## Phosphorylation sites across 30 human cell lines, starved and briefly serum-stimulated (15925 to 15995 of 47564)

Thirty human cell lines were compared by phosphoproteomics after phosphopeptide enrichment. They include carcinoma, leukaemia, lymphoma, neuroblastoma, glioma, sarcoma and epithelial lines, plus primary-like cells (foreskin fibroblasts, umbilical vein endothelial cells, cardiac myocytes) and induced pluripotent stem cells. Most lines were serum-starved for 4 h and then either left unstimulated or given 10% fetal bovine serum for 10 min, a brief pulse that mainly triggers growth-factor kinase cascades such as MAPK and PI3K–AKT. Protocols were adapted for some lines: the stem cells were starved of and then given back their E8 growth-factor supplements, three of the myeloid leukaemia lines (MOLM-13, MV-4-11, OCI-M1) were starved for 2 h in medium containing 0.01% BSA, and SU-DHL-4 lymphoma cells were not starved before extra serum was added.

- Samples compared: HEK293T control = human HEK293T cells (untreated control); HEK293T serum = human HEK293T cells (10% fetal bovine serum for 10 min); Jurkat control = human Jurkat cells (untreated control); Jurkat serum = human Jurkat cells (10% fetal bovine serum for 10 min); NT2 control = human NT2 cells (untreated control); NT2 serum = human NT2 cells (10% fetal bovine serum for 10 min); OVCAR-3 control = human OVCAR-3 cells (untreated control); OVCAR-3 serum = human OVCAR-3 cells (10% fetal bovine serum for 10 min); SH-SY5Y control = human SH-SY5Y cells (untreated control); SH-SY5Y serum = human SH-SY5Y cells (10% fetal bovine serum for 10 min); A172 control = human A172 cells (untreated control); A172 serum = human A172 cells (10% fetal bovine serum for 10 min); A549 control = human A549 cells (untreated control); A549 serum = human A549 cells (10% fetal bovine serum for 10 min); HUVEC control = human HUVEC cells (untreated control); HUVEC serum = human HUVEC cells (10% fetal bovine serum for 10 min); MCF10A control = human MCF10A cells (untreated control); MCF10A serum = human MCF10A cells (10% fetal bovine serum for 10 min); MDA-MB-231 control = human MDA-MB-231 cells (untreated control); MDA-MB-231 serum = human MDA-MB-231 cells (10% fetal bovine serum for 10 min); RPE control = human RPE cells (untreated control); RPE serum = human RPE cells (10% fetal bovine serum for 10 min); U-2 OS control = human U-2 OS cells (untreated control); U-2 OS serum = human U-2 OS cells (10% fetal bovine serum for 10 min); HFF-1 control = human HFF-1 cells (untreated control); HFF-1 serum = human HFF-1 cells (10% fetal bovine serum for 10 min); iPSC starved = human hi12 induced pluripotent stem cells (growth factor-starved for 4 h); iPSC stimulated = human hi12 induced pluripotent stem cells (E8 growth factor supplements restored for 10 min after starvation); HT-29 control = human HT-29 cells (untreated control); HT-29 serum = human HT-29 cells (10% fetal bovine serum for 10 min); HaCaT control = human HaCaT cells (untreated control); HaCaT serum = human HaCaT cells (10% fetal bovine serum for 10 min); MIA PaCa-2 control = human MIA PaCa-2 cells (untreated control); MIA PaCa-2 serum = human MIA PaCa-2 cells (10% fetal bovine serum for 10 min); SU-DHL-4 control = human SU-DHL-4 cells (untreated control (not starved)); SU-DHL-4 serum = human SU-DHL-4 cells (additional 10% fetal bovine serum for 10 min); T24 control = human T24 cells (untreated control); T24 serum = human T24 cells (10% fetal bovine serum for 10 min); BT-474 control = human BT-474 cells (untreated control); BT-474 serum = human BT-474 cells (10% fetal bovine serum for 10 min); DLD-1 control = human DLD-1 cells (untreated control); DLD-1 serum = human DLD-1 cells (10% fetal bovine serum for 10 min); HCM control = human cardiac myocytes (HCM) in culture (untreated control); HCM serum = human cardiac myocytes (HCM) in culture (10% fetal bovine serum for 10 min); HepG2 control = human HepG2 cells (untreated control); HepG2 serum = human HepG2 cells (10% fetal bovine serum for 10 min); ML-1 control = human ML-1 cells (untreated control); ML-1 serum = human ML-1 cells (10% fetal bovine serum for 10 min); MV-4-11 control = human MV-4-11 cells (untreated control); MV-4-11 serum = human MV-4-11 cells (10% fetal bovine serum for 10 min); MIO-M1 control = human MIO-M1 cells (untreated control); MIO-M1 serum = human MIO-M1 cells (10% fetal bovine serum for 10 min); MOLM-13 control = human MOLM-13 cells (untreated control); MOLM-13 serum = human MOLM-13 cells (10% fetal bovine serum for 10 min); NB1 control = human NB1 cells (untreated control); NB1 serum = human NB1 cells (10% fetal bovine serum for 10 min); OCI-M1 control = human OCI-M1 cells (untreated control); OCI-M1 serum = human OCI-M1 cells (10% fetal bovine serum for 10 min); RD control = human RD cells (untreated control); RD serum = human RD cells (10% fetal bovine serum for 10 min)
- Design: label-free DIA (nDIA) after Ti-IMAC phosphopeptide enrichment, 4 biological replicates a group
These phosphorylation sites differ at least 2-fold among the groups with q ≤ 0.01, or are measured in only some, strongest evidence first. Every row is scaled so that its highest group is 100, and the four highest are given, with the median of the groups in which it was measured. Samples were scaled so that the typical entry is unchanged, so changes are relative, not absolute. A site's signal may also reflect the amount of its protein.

gene,residue,accession,levels
GIT1,T480,Q9Y2X7,"NB1 serum (100), NB1 control (72), BT-474 serum (49), BT-474 control (48), median of 56 (9)"
DOT1L,S775,Q8TEK3,"MOLM-13 serum (100), NB1 control (100), MOLM-13 control (92), NB1 serum (87), median of 58 (24)"
ZFP91,S177,Q96JP5,"HT-29 serum (100), MIO-M1 serum (82), HT-29 control (66), BT-474 control (44), median of 42 (17)"
RMI1,S225,Q9H9A7,"MDA-MB-231 serum (100), MDA-MB-231 control (91), Jurkat serum (88), iPSC stimulated (86), median of 40 (40)"
ARHGEF28,S1321,Q8N1W1,"HUVEC control (100), HUVEC serum (99), RPE serum (90), MCF10A serum (89), median of 22 (35)"
MBD3,S37,O95983,"NT2 control (100), NT2 serum (75), iPSC stimulated (61), iPSC starved (42), median of 24 (10)"
GSPT2,S191,Q8IYD1,"HCM serum (100), HFF-1 serum (88), NT2 control (62), U-2 OS serum (61), median of 38 (14)"
NRK,S498,Q7Z2Y5,"ML-1 serum (100), ML-1 control (92), NT2 control (37), BT-474 control (36), median of 14 (13)"
PCIF1,S159,Q9H4Z3,"SU-DHL-4 serum (100), SU-DHL-4 control (89), Jurkat control (43), MCF10A control (42), median of 44 (18)"
PTPN21,S637,Q16825,"HFF-1 serum (100), HFF-1 control (78), RPE serum (49), RPE control (44), median of 50 (14)"
RBM15,S622,Q96T37,"SU-DHL-4 serum (100), MV-4-11 control (95), SU-DHL-4 control (81), MV-4-11 serum (78), median of 58 (20)"
TBC1D13,S184,Q9NVG8,"RD serum (100), MDA-MB-231 control (88), RD control (88), iPSC starved (87), median of 56 (28)"
ZBTB44,S161,Q8NCP5,"OCI-M1 serum (100), OCI-M1 control (99), Jurkat control (89), Jurkat serum (86), median of 60 (22)"
NEDD4L,S483,Q96PU5,"BT-474 serum (100), BT-474 control (86), DLD-1 control (35), HaCaT control (32), median of 24 (9)"
FMNL3,S93,Q8IVF7,"MIO-M1 control (100), HUVEC control (99), HUVEC serum (95), RPE control (62), median of 24 (3)"
CUL7,S1129,Q14999,"RPE control (100), RPE serum (96), A172 serum (95), HepG2 serum (84), median of 36 (32)"
ADGRG6,S1199,Q86SQ4,"HUVEC serum (100), A549 control (49), MIA PaCa-2 control (48), A549 serum (44), median of 24 (6)"
ATAD2B,S1314,Q9ULI0,"Jurkat control (100), SH-SY5Y control (93), MV-4-11 control (88), SH-SY5Y serum (81), median of 26 (36)"
MINK1,S699,Q8N4C8,"HUVEC serum (100), HUVEC control (95), HCM serum (44), HaCaT control (34), median of 14 (15)"
SKA2,S101,Q8WVK7,"BT-474 serum (100), MDA-MB-231 serum (97), MDA-MB-231 control (87), OCI-M1 control (70), median of 48 (38)"
TBC1D15,S274,Q8TC07,"SU-DHL-4 serum (100), SU-DHL-4 control (60), MOLM-13 control (55), MOLM-13 serum (53), median of 60 (13)"
SAFB,S247,Q15424,"HEK293T serum (100), RD serum (98), NT2 serum (93), SH-SY5Y serum (92), median of 60 (61)"
KMT2B,S632,Q9UMN6,"MV-4-11 serum (100), MV-4-11 control (93), A549 serum (89), RD control (86), median of 60 (28)"
STT3B,S18,Q8TCJ2,"Jurkat control (100), OVCAR-3 control (97), BT-474 control (81), DLD-1 control (76), median of 58 (26)"
INO80C,S26,Q6PI98,"SU-DHL-4 control (100), SU-DHL-4 serum (87), T24 control (75), MIO-M1 serum (72), median of 60 (27)"
EIF4EBP3,T56,O60516,"HT-29 serum (100), MV-4-11 serum (49), MCF10A control (47), MV-4-11 control (37), median of 18 (6)"
NCAM2,S786,O15394,"BT-474 serum (100), BT-474 control (68), MOLM-13 serum (62), MOLM-13 control (54), median of 18 (8)"
HLA-H,S352,P01893,"OCI-M1 serum (100), HFF-1 control (87), OCI-M1 control (86), MV-4-11 control (66), median of 10 (38)"
ZNF608,S1402,Q9ULD9,"SU-DHL-4 control (100), SH-SY5Y control (93), SH-SY5Y serum (84), SU-DHL-4 serum (82), median of 32 (13)"
EEIG2,S350,Q5T8I3,"OVCAR-3 control (100), OVCAR-3 serum (93), iPSC starved (83), MDA-MB-231 control (78), median of 26 (44)"
XRCC5,S258,P13010,"DLD-1 control (100), DLD-1 serum (96), SU-DHL-4 control (70), MOLM-13 serum (59), median of 60 (25)"
ATF7IP,S673,Q6VMQ6,"NT2 control (100), iPSC starved (89), iPSC stimulated (84), NT2 serum (81), median of 60 (40)"
FAM53A,S164,Q6NSI3,"MV-4-11 serum (100), SH-SY5Y serum (98), MV-4-11 control (98), SH-SY5Y control (78), median of 28 (9)"
PKP1,S121,Q13835,"HaCaT control (100), HaCaT serum (96), BT-474 serum (1), BT-474 control (1), median of 6 (1)"
FRK,S37,P42685,"HT-29 serum (100), HT-29 control (70), HaCaT control (61), HaCaT serum (34), median of 16 (5)"
CCDC9,S390,Q9Y3X0,"OCI-M1 serum (100), MOLM-13 serum (95), OCI-M1 control (86), Jurkat control (81), median of 28 (20)"
SRBD1,S964,Q8N5C6,"DLD-1 serum (100), DLD-1 control (95), HEK293T control (81), HEK293T serum (80), median of 58 (41)"
HIVEP1,S1735,P15822,"A172 control (100), HUVEC control (96), SU-DHL-4 control (91), HUVEC serum (84), median of 60 (29)"
NF1,S2543,P21359,"HFF-1 serum (100), RPE serum (77), HT-29 control (66), HT-29 serum (48), median of 56 (15)"
ASXL2,S834,Q76L83,"HT-29 control (100), MV-4-11 control (87), MV-4-11 serum (87), HT-29 serum (82), median of 54 (23)"
FBRSL1,T793,Q9HCM7,"BT-474 control (100), BT-474 serum (89), NB1 control (66), HEK293T control (62), median of 48 (9)"
KIAA1614,S1065,Q5VZ46,"HFF-1 control (100), HFF-1 serum (66), MIO-M1 control (57), MIO-M1 serum (48), median of 22 (4)"
TBC1D4,S588,O60343,"HepG2 serum (100), HT-29 serum (77), MCF10A control (74), MCF10A serum (69), median of 60 (29)"
DCTN1,T108,Q14203,"OCI-M1 serum (100), OCI-M1 control (69), T24 serum (67), NB1 serum (58), median of 54 (27)"
PCM1,S960,Q15154,"HepG2 serum (100), HepG2 control (81), MV-4-11 control (74), OCI-M1 control (72), median of 58 (30)"
DENND2B,S449,P78524,"A172 serum (100), A172 control (46), RD serum (35), HFF-1 serum (28), median of 18 (14)"
EEF1B2,S174,P24534,"HT-29 serum (100), HT-29 control (94), HEK293T control (85), HepG2 control (74), median of 20 (35)"
NSUN2,S743,Q08J23,"Jurkat serum (100), Jurkat control (84), SU-DHL-4 serum (72), U-2 OS serum (60), median of 58 (27)"
PAK6,T46,Q9NQU5,"MCF10A serum (100), MCF10A control (72), DLD-1 control (37), HaCaT control (36), median of 16 (16)"
PHF20L1,S356,A8MW92,"HT-29 serum (100), MOLM-13 control (33), OCI-M1 control (23), MV-4-11 control (23), median of 16 (16)"
TCF20,S1262,Q9UGU0,"SU-DHL-4 control (100), SU-DHL-4 serum (97), HT-29 serum (68), HT-29 control (62), median of 58 (27)"
EZHIP,S465,Q86X51,"U-2 OS serum (100), U-2 OS control (82), NT2 control (1), NT2 serum (<1), median of 8 (<1)"
MAP3K20,S593,Q9NYL2,"MCF10A serum (100), MV-4-11 control (84), MV-4-11 serum (82), MCF10A control (66), median of 60 (27)"
CHAF1A,T722,Q13111,"iPSC stimulated (100), iPSC starved (99), MOLM-13 control (98), Jurkat serum (91), median of 38 (36)"
TOGARAM1,S836,Q9Y4F4,"RD control (100), RD serum (72), MIA PaCa-2 serum (47), OVCAR-3 control (38), median of 16 (9)"
CDC20,S84,Q12834,"iPSC starved (100), iPSC stimulated (90), NT2 control (74), T24 control (71), median of 32 (28)"
RACGAP1,S203,Q9H0H5,"T24 serum (100), MIO-M1 serum (50), HaCaT serum (48), T24 control (47), median of 60 (15)"
JUP,S170,P14923,"ML-1 serum (100), HUVEC serum (37), RPE serum (30), ML-1 control (27), median of 14 (4)"
PRDM10,T428,Q9NQV6,"SU-DHL-4 control (100), SH-SY5Y serum (97), SU-DHL-4 serum (95), MCF10A serum (58), median of 50 (6)"
FUBP1,T153,Q96AE4,"HT-29 serum (100), HT-29 control (95), Jurkat control (94), Jurkat serum (92), median of 60 (45)"
MADD,S156,Q8WXG6,"NB1 serum (100), NB1 control (91), MV-4-11 serum (71), MV-4-11 control (68), median of 58 (31)"
WDR62,S1342,O43379,"MDA-MB-231 serum (100), OVCAR-3 control (92), MDA-MB-231 control (88), OVCAR-3 serum (85), median of 38 (16)"
ARID2,S1300,Q68CP9,"U-2 OS serum (100), T24 serum (78), MV-4-11 serum (72), OVCAR-3 serum (68), median of 46 (14)"
LMNB2,S559,Q03252,"HepG2 serum (100), HepG2 control (77), HUVEC control (68), SU-DHL-4 serum (66), median of 50 (24)"
BAIAP2,S366,Q9UQB8,"HaCaT control (100), A172 control (100), HaCaT serum (99), U-2 OS control (81), median of 54 (34)"
CEP250,S2229,Q9BV73,"SU-DHL-4 control (100), SU-DHL-4 serum (87), MV-4-11 serum (55), MV-4-11 control (52), median of 60 (15)"
MARK3,S42,P27448,"OVCAR-3 control (100), OVCAR-3 serum (93), RD control (80), HUVEC control (62), median of 44 (20)"
YBX1,S165,P67809,"Jurkat control (100), T24 serum (82), MIA PaCa-2 control (81), HEK293T control (80), median of 60 (26)"
POLR2M,S179,P0CAP2,"U-2 OS serum (100), MCF10A serum (73), MV-4-11 control (55), RPE serum (48), median of 24 (20)"
NUMA1,S1847,Q14980,"HaCaT serum (100), T24 control (94), U-2 OS control (47), OVCAR-3 serum (42), median of 38 (8)"
NEFM,S620,P07197,"NB1 control (100), NB1 serum (90), HEK293T control (40), HEK293T serum (31), median of 16 (14)"